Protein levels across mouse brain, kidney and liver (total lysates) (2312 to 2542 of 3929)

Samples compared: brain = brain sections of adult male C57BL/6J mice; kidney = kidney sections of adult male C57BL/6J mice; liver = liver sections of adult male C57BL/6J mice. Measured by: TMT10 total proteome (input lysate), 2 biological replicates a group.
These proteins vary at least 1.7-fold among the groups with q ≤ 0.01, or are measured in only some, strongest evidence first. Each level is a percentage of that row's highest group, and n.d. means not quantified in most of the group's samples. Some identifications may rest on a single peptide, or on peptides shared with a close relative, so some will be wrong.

Rpl35a [O55142]	brain = 33, kidney = 53, liver = 100
Limch1 [D3YU22]	brain = 100, kidney = 58, liver = 20
Slc30a9 [Q5IRJ6]	brain = 100, kidney = 79, liver = 33
Nacad [Q5SWP3]	brain = 100, kidney = 31, liver = 42
Npl [Q9DCJ9]	brain = 30, kidney = 100, liver = 34
C1qb [P14106]	brain = 100, kidney = 30, liver = 49
St3gal3 [F6XZQ5]	brain = 42, kidney = 23, liver = 100
Hsd17b12 [O70503]	brain = 36, kidney = 40, liver = 100
Prex2 [Q3LAC4]	brain = 100, kidney = 35, liver = 27
Stat6 [P52633]	brain = 31, kidney = 94, liver = 100
Tapbp [Q3TCU5]	brain = 22, kidney = 32, liver = 100
Q8VE95	brain = 34, kidney = 100, liver = 93
Dip2a [D3Z7D3]	brain = 100, kidney = 37, liver = 35
Pitpnc1 [A0A0A0MQ88]	brain = 100, kidney = 34, liver = 29
Thsd7a [E9PWD2]	brain = 100, kidney = 90, liver = 25
Plscr1 [Q9JJ00]	brain = 34, kidney = 100, liver = 98
Sipa1l1 [Q8C0T5]	brain = 100, kidney = 44, liver = 34
Bckdha [Q3U3J1]	brain = 36, kidney = 82, liver = 100
Pecam1 [B1ARB3]	brain = 36, kidney = 100, liver = 41
Ppp2r1a [Q76MZ3]	brain = 100, kidney = 34, liver = 44
Synpo [E9Q3E2]	brain = 100, kidney = 98, liver = 31
Prdx4 [O08807]	brain = 28, kidney = 56, liver = 100
Bcr [Q6PAJ1]	brain = 100, kidney = 36, liver = 42
St3gal1 [P54751]	brain = 25, kidney = 30, liver = 100
Lzts3 [A2AHG0]	brain = 100, kidney = 87, liver = 28
Lgals1 [P16045]	brain = 31, kidney = 100, liver = 40
Serpinf2 [Q5ND36]	brain = 30, kidney = 78, liver = 100
Oat [P29758]	brain = 35, kidney = 51, liver = 100
Apc [B2RUG9]	brain = 100, kidney = 42, liver = 32
Ckap5 [A0A0R4J0K2]	brain = 100, kidney = 37, liver = 38
Rps8 [P62242]	brain = 32, kidney = 58, liver = 100
Rps13 [P62301]	brain = 30, kidney = 45, liver = 100
Pip4k2a [O70172]	brain = 100, kidney = 31, liver = 28
Flot1 [O08917]	brain = 100, kidney = 42, liver = 36
Pepd [A2RS23]	brain = 37, kidney = 100, liver = 41
Mrps5 [Q99N87]	brain = 36, kidney = 100, liver = 78
Ntng2 [A2AKX2]	brain = 100, kidney = 32, liver = 21
Galt [A2AMS2]	brain = 27, kidney = 63, liver = 100
Rps2 [P25444]	brain = 28, kidney = 58, liver = 100
Ccdc47 [Q9D024]	brain = 37, kidney = 58, liver = 100
H2-Ab1 [P14483]	brain = 29, kidney = 100, liver = 62
Tjp3 [Q921G9]	brain = 32, kidney = 72, liver = 100
Pdp1 [A2AJP9]	brain = 100, kidney = 57, liver = 35
Hibadh [Q99L13]	brain = 36, kidney = 100, liver = 54
Tubal3 [Q3UX10]	brain = 100, kidney = 48, liver = 31
Ifih1 [Q8R5F7]	brain = 34, kidney = 49, liver = 100
Dock3 [F8VPQ1]	brain = 100, kidney = 69, liver = 33
Lpp [Q8BFW7]	brain = 32, kidney = 100, liver = 58
Sestd1 [Q80UK0]	brain = 100, kidney = 81, liver = 35
Rhog [P84096]	brain = 100, kidney = 35, liver = 31
Dmwd [E9Q6J8]	brain = 100, kidney = 32, liver = 33
Cntn4 [F8WH58]	brain = 100, kidney = 34, liver = 28
Rab12 [P35283]	brain = 100, kidney = 41, liver = 37
Sec62 [Q8BU14]	brain = 34, kidney = 67, liver = 100
Cdk4 [D3YWB0]	brain = 95, kidney = 100, liver = 25
Tpp2 [Q64514]	brain = 83, kidney = 35, liver = 100
Sri [Q6P069]	brain = 50, kidney = 100, liver = 32
Arl3 [Q543P7]	brain = 100, kidney = 64, liver = 33
Fnbp1 [A2AQ41]	brain = 100, kidney = 43, liver = 33
Cyp20a1 [Q8BKE6]	brain = 34, kidney = 65, liver = 100
Dpt [Q9QZZ6]	brain = 23, kidney = 100, liver = 48
Osbpl6 [F8WIZ7]	brain = 94, kidney = 100, liver = 33
Fundc2 [Q9D6K8]	brain = 53, kidney = 100, liver = 21
Abcb10 [Q9JI39]	brain = 36, kidney = 66, liver = 100
Pcyox1l [Q8C7K6]	brain = 100, kidney = 47, liver = 35
Npc1 [O35604]	brain = 73, kidney = 26, liver = 100
Tmem208 [D3Z7S5]	brain = 22, kidney = 45, liver = 100
Pacsin3 [Q543N7]	brain = 33, kidney = 56, liver = 100
Vps50 [Q8CI71]	brain = 100, kidney = 45, liver = 37
Flot2 [Q5SS83]	brain = 100, kidney = 37, liver = 36
C8g [Q8VCG4]	brain = 34, kidney = 48, liver = 100
Ttc5 [Q99LG4]	brain = 100, kidney = 40, liver = 29
Otub1 [D3YWF6]	brain = 100, kidney = 34, liver = 32
L3hypdh [Q9CXA2]	brain = 33, kidney = 94, liver = 100
Rpl7 [P14148]	brain = 34, kidney = 51, liver = 100
Tagln [P37804]	brain = 39, kidney = 100, liver = 29
Map2k3 [O09110]	brain = 34, kidney = 54, liver = 100
Dsp [E9Q557]	brain = 31, kidney = 42, liver = 100
Slc27a1 [Q544D7]	brain = 100, kidney = 67, liver = 32
Gstk1 [Q9DCM2]	brain = 29, kidney = 71, liver = 100
Igkc [P01837]	brain = 30, kidney = 86, liver = 100
Adh4 [Q9QYY9]	brain = 37, kidney = 25, liver = 100
Tusc3 [Q8BTV1]	brain = 100, kidney = 52, liver = 27
Sugp2 [Q8CH09]	brain = 100, kidney = 30, liver = 26
Dip2c [B2RQ71]	brain = 100, kidney = 40, liver = 37
Pitpnm3 [Q3UHE1]	brain = 100, kidney = 31, liver = 32
Daam2 [Q80U19]	brain = 100, kidney = 50, liver = 35
Nectin1 [Q9JKF6]	brain = 100, kidney = 33, liver = 46
Dpp7 [Q9ET22]	brain = 37, kidney = 67, liver = 100
Clic5 [Q8BXK9]	brain = 25, kidney = 100, liver = 37
Skp1 [Q5SUR3]	brain = 100, kidney = 41, liver = 38
Triobp [E9QMQ3]	brain = 34, kidney = 100, liver = 97
Ptcd3 [Q14C51]	brain = 33, kidney = 100, liver = 58
Actn3 [O88990]	brain = 100, kidney = 36, liver = 31
Serpina3k [A0A0R4J0I1]	brain = 34, kidney = 98, liver = 100
Gnb2 [E9QKR0]	brain = 100, kidney = 55, liver = 23
Eef2 [P58252]	brain = 38, kidney = 59, liver = 100
Gltp [D3Z1H9]	brain = 100, kidney = 31, liver = 47
Vtn [P29788]	brain = 32, kidney = 83, liver = 100
Atg2b [Q80XK6]	brain = 100, kidney = 37, liver = 40
Gnai2 [P08752]	brain = 100, kidney = 69, liver = 33
Cd99l2 [A2AP74]	brain = 100, kidney = 24, liver = 21
Prkacb [P68181]	brain = 100, kidney = 32, liver = 28
Mpc1 [P63030]	brain = 34, kidney = 100, liver = 52
Pcdh7 [A0A0A6YY83]	brain = 100, kidney = 38, liver = 35
Hmgb2 [P30681]	brain = 32, kidney = 100, liver = 58
Grm4 [A0A140T8R6]	brain = 100, kidney = 30, liver = 41
Pde10a [Q8CA95]	brain = 100, kidney = 81, liver = 27
Tpmt [A0A0R4J018]	brain = 31, kidney = 89, liver = 100
Rab25 [Q0PD30]	brain = 31, kidney = 100, liver = 29
Tenm2 [A0A0A0MQ92]	brain = 100, kidney = 35, liver = 40
Mgll [D3YYS6]	brain = 72, kidney = 36, liver = 100
Lars2 [Q8VDC0]	brain = 51, kidney = 100, liver = 36
Sgpp1 [Q3UDY2]	brain = 33, kidney = 100, liver = 62
Ndufb9 [Q9CQJ8]	brain = 60, kidney = 100, liver = 34
Lhfpl4 [Q5U4E0]	brain = 100, kidney = 26, liver = 39
Itih4 [A0A0R4J1N1]	brain = 34, kidney = 85, liver = 100
Pfkl [P12382]	brain = 100, kidney = 39, liver = 41
Met [F8VQL0]	brain = 35, kidney = 100, liver = 66
Gstm5 [P48774]	brain = 100, kidney = 77, liver = 36
Rabl6 [Q5U3K5]	brain = 100, kidney = 80, liver = 34
Sod1 [P08228]	brain = 33, kidney = 67, liver = 100
Cfh [D6RGQ0]	brain = 31, kidney = 81, liver = 100
Cbs [Q91WT9]	brain = 24, kidney = 65, liver = 100
Ppp2r2d [Q925E7]	brain = 100, kidney = 40, liver = 31
Itm2c [Q91VK4]	brain = 100, kidney = 32, liver = 34
Arhgef33 [Q8BW86]	brain = 100, kidney = 34, liver = 29
Rps17 [P63276]	brain = 33, kidney = 49, liver = 100
Ddr1 [G3UXE5]	brain = 77, kidney = 100, liver = 31
Wasf2 [Q8BH43]	brain = 36, kidney = 100, liver = 62
Pmm2 [Q545N8]	brain = 35, kidney = 48, liver = 100
Evl [E9PVP4]	brain = 100, kidney = 32, liver = 38
Dctn6 [D3Z6H3]	brain = 100, kidney = 48, liver = 35
Trp53i11 [A2AGS6]	brain = 100, kidney = 25, liver = 46
H1-0 [P10922]	brain = 32, kidney = 100, liver = 46
Usp16 [D3YVU1]	brain = 35, kidney = 84, liver = 100
Protein Ighv8-12 (A0A075B5X8)	brain = 33, kidney = 67, liver = 100
Wasf3 [Q8VHI6]	brain = 100, kidney = 36, liver = 26
Vsig4 [F6TUL9]	brain = 22, kidney = 26, liver = 100
Rplp0 [P14869]	brain = 38, kidney = 57, liver = 100
Lancl2 [F6RJV6]	brain = 100, kidney = 34, liver = 36
Bag3 [Q9JLV1]	brain = 40, kidney = 35, liver = 100
Tmem72 [Q8C3K5]	brain = 27, kidney = 100, liver = 35
Lpin2 [E9PWN0]	brain = 47, kidney = 32, liver = 100
Grb2 [B1AT92]	brain = 100, kidney = 35, liver = 38
Nt5dc1 [E9QN01]	brain = 26, kidney = 63, liver = 100
Mtcl1 [Q3UHU5]	brain = 100, kidney = 56, liver = 26
Ldah [Q8BVA5]	brain = 39, kidney = 32, liver = 100
Mecp2 [Q9Z2D6]	brain = 100, kidney = 66, liver = 37
Slc25a46 [Q9CQS4]	brain = 100, kidney = 57, liver = 34
Urod [P70697]	brain = 29, kidney = 52, liver = 100
Nrp2 [O35375]	brain = 100, kidney = 45, liver = 30
Impa1 [Q924B0]	brain = 100, kidney = 43, liver = 39
Agk [Q9ESW4]	brain = 100, kidney = 73, liver = 37
Bltp1 [A2AAE1]	brain = 100, kidney = 44, liver = 34
Dcaf8 [Q8N7N5]	brain = 31, kidney = 75, liver = 100
Ccdc58 [E9Q4B5]	brain = 27, kidney = 62, liver = 100
Cbr4 [Q91VT4]	brain = 34, kidney = 100, liver = 97
Surf4 [Q545Q2]	brain = 35, kidney = 68, liver = 100
Mapk8 [A6P3E4]	brain = 100, kidney = 32, liver = 42
Usp31 [E9Q6Y8]	brain = 100, kidney = 30, liver = 58
Mfsd4a [E0CX35]	brain = 100, kidney = 74, liver = 20
Strn3 [B2RQS1]	brain = 100, kidney = 48, liver = 38
Cdh2 [D3YYT0]	brain = 100, kidney = 37, liver = 97
Ephb2 [P54763]	brain = 100, kidney = 38, liver = 30
Tgm2 [P21981]	brain = 33, kidney = 95, liver = 100
F2 [H7BX99]	brain = 36, kidney = 69, liver = 100
Rb1cc1 [F7CC56]	brain = 100, kidney = 38, liver = 43
Sod3 [O09164]	brain = 31, kidney = 100, liver = 36
Lamp5 [A2AT95]	brain = 100, kidney = 21, liver = 25
Trim34a [Q99PP6]	brain = 31, kidney = 100, liver = 44
Plcd1 [Q8R3B1]	brain = 100, kidney = 87, liver = 36
Neuronal pentraxin receptor (E9PZM8)	brain = 100, kidney = 23, liver = 25
Stat3 [P42227]	brain = 39, kidney = 45, liver = 100
Ralb [Q9JIW9]	brain = 48, kidney = 100, liver = 34
Tmbim6 [E0CX98]	brain = 33, kidney = 54, liver = 100
Gcdh [A0A0A0MQ68]	brain = 31, kidney = 82, liver = 100
Rogdi [Q3TDK6]	brain = 100, kidney = 31, liver = 33
Eprs1 [Q8CGC7]	brain = 37, kidney = 46, liver = 100
Tnxb [E9Q2T3]	brain = 36, kidney = 100, liver = 98
C2cd2 [E9Q3C1]	brain = 37, kidney = 37, liver = 100
Hpcal1 [P62748]	brain = 100, kidney = 47, liver = 34
Tor1aip1 [Q921T2]	brain = 37, kidney = 68, liver = 100
Fmnl2 [A2APV2]	brain = 100, kidney = 32, liver = 30
Tpm4 [Q6IRU2]	brain = 30, kidney = 100, liver = 36
Lmo7 [E9PYF4]	brain = 45, kidney = 100, liver = 40
Lpcat4 [Q6NVG1]	brain = 100, kidney = 34, liver = 41
Mavs [Q8VCF0]	brain = 32, kidney = 100, liver = 98
Lgals3bp [Q07797]	brain = 29, kidney = 51, liver = 100
Acot11 [Q543P6]	brain = 100, kidney = 51, liver = 37
Athl1 [F6QM56]	brain = 36, kidney = 58, liver = 100
Frmpd3 [A0A140LIW3]	brain = 100, kidney = 22, liver = 37
Rbp4 [H7BWY6]	brain = 33, kidney = 100, liver = 66
Prrc1 [Q3UPH1]	brain = 37, kidney = 65, liver = 100
Cabs1 [Q8C633]	brain = 30, kidney = 64, liver = 100
Slc9a6 [A1L3P4]	brain = 100, kidney = 58, liver = 34
Hfe [P70387]	brain = 31, kidney = 56, liver = 100
Clmp [Q8R373]	brain = 100, kidney = 27, liver = 20
Pdlim7 [Q3TJD7]	brain = 30, kidney = 100, liver = 34
Svil [E9Q3Z5]	brain = 38, kidney = 80, liver = 100
Rpl35 [Q6ZWV7]	brain = 30, kidney = 70, liver = 100
Aplp2 [Q06335]	brain = 100, kidney = 55, liver = 36
Dhrs7l [A0A140LIS8]	brain = 32, kidney = 67, liver = 100
Actr10 [Q9QZB7]	brain = 100, kidney = 41, liver = 29
Tns2 [Q8CGB6]	brain = 37, kidney = 100, liver = 73
Cp [E9PZD8]	brain = 37, kidney = 100, liver = 98
Phkg2 [Q9DB30]	brain = 40, kidney = 35, liver = 100
Spry2 [B2RS85]	brain = 100, kidney = 26, liver = 45
Rab3gap2 [A0A0A6YWM5]	brain = 100, kidney = 40, liver = 42
Ppp2r5c [Q60996]	brain = 100, kidney = 36, liver = 39
Ahnak [E9Q616]	brain = 33, kidney = 100, liver = 45
Smarce1 [O54941]	brain = 65, kidney = 100, liver = 36
Lancl1 [B2KGR2]	brain = 100, kidney = 37, liver = 44
Mark2 [E9QMP6]	brain = 100, kidney = 63, liver = 38
Atp7a [A2AG68]	brain = 55, kidney = 100, liver = 36
Mmaa [Q8C7H1]	brain = 39, kidney = 100, liver = 99
Serpina1e [Q00898]	brain = 33, kidney = 100, liver = 79
Etfdh [Q921G7]	brain = 33, kidney = 81, liver = 100
Mink1 [G3X9G2]	brain = 100, kidney = 45, liver = 33
Cacnb1 [A0A0R4J194]	brain = 100, kidney = 31, liver = 66
Rps20 [P60867]	brain = 36, kidney = 57, liver = 100
Ddx21 [Q9JIK5]	brain = 35, kidney = 78, liver = 100
Bod1l [E9Q6J5]	brain = 100, kidney = 35, liver = 44
Sh3gl1 [Q3TRJ7]	brain = 100, kidney = 44, liver = 39
Spaca5 [A0A077S1H9]	brain = 37, kidney = 100, liver = 43
Ghr [P16882]	brain = 33, kidney = 100, liver = 82
Tf [Q921I1]	brain = 26, kidney = 74, liver = 100
Rabgef1 [Q9JM13]	brain = 100, kidney = 38, liver = 36
Serpina1a [A0A0A0MQA3]	brain = 31, kidney = 81, liver = 100
Aup1 [P70295]	brain = 36, kidney = 62, liver = 100
Crbn [A0A0N4SUK9]	brain = 100, kidney = 32, liver = 27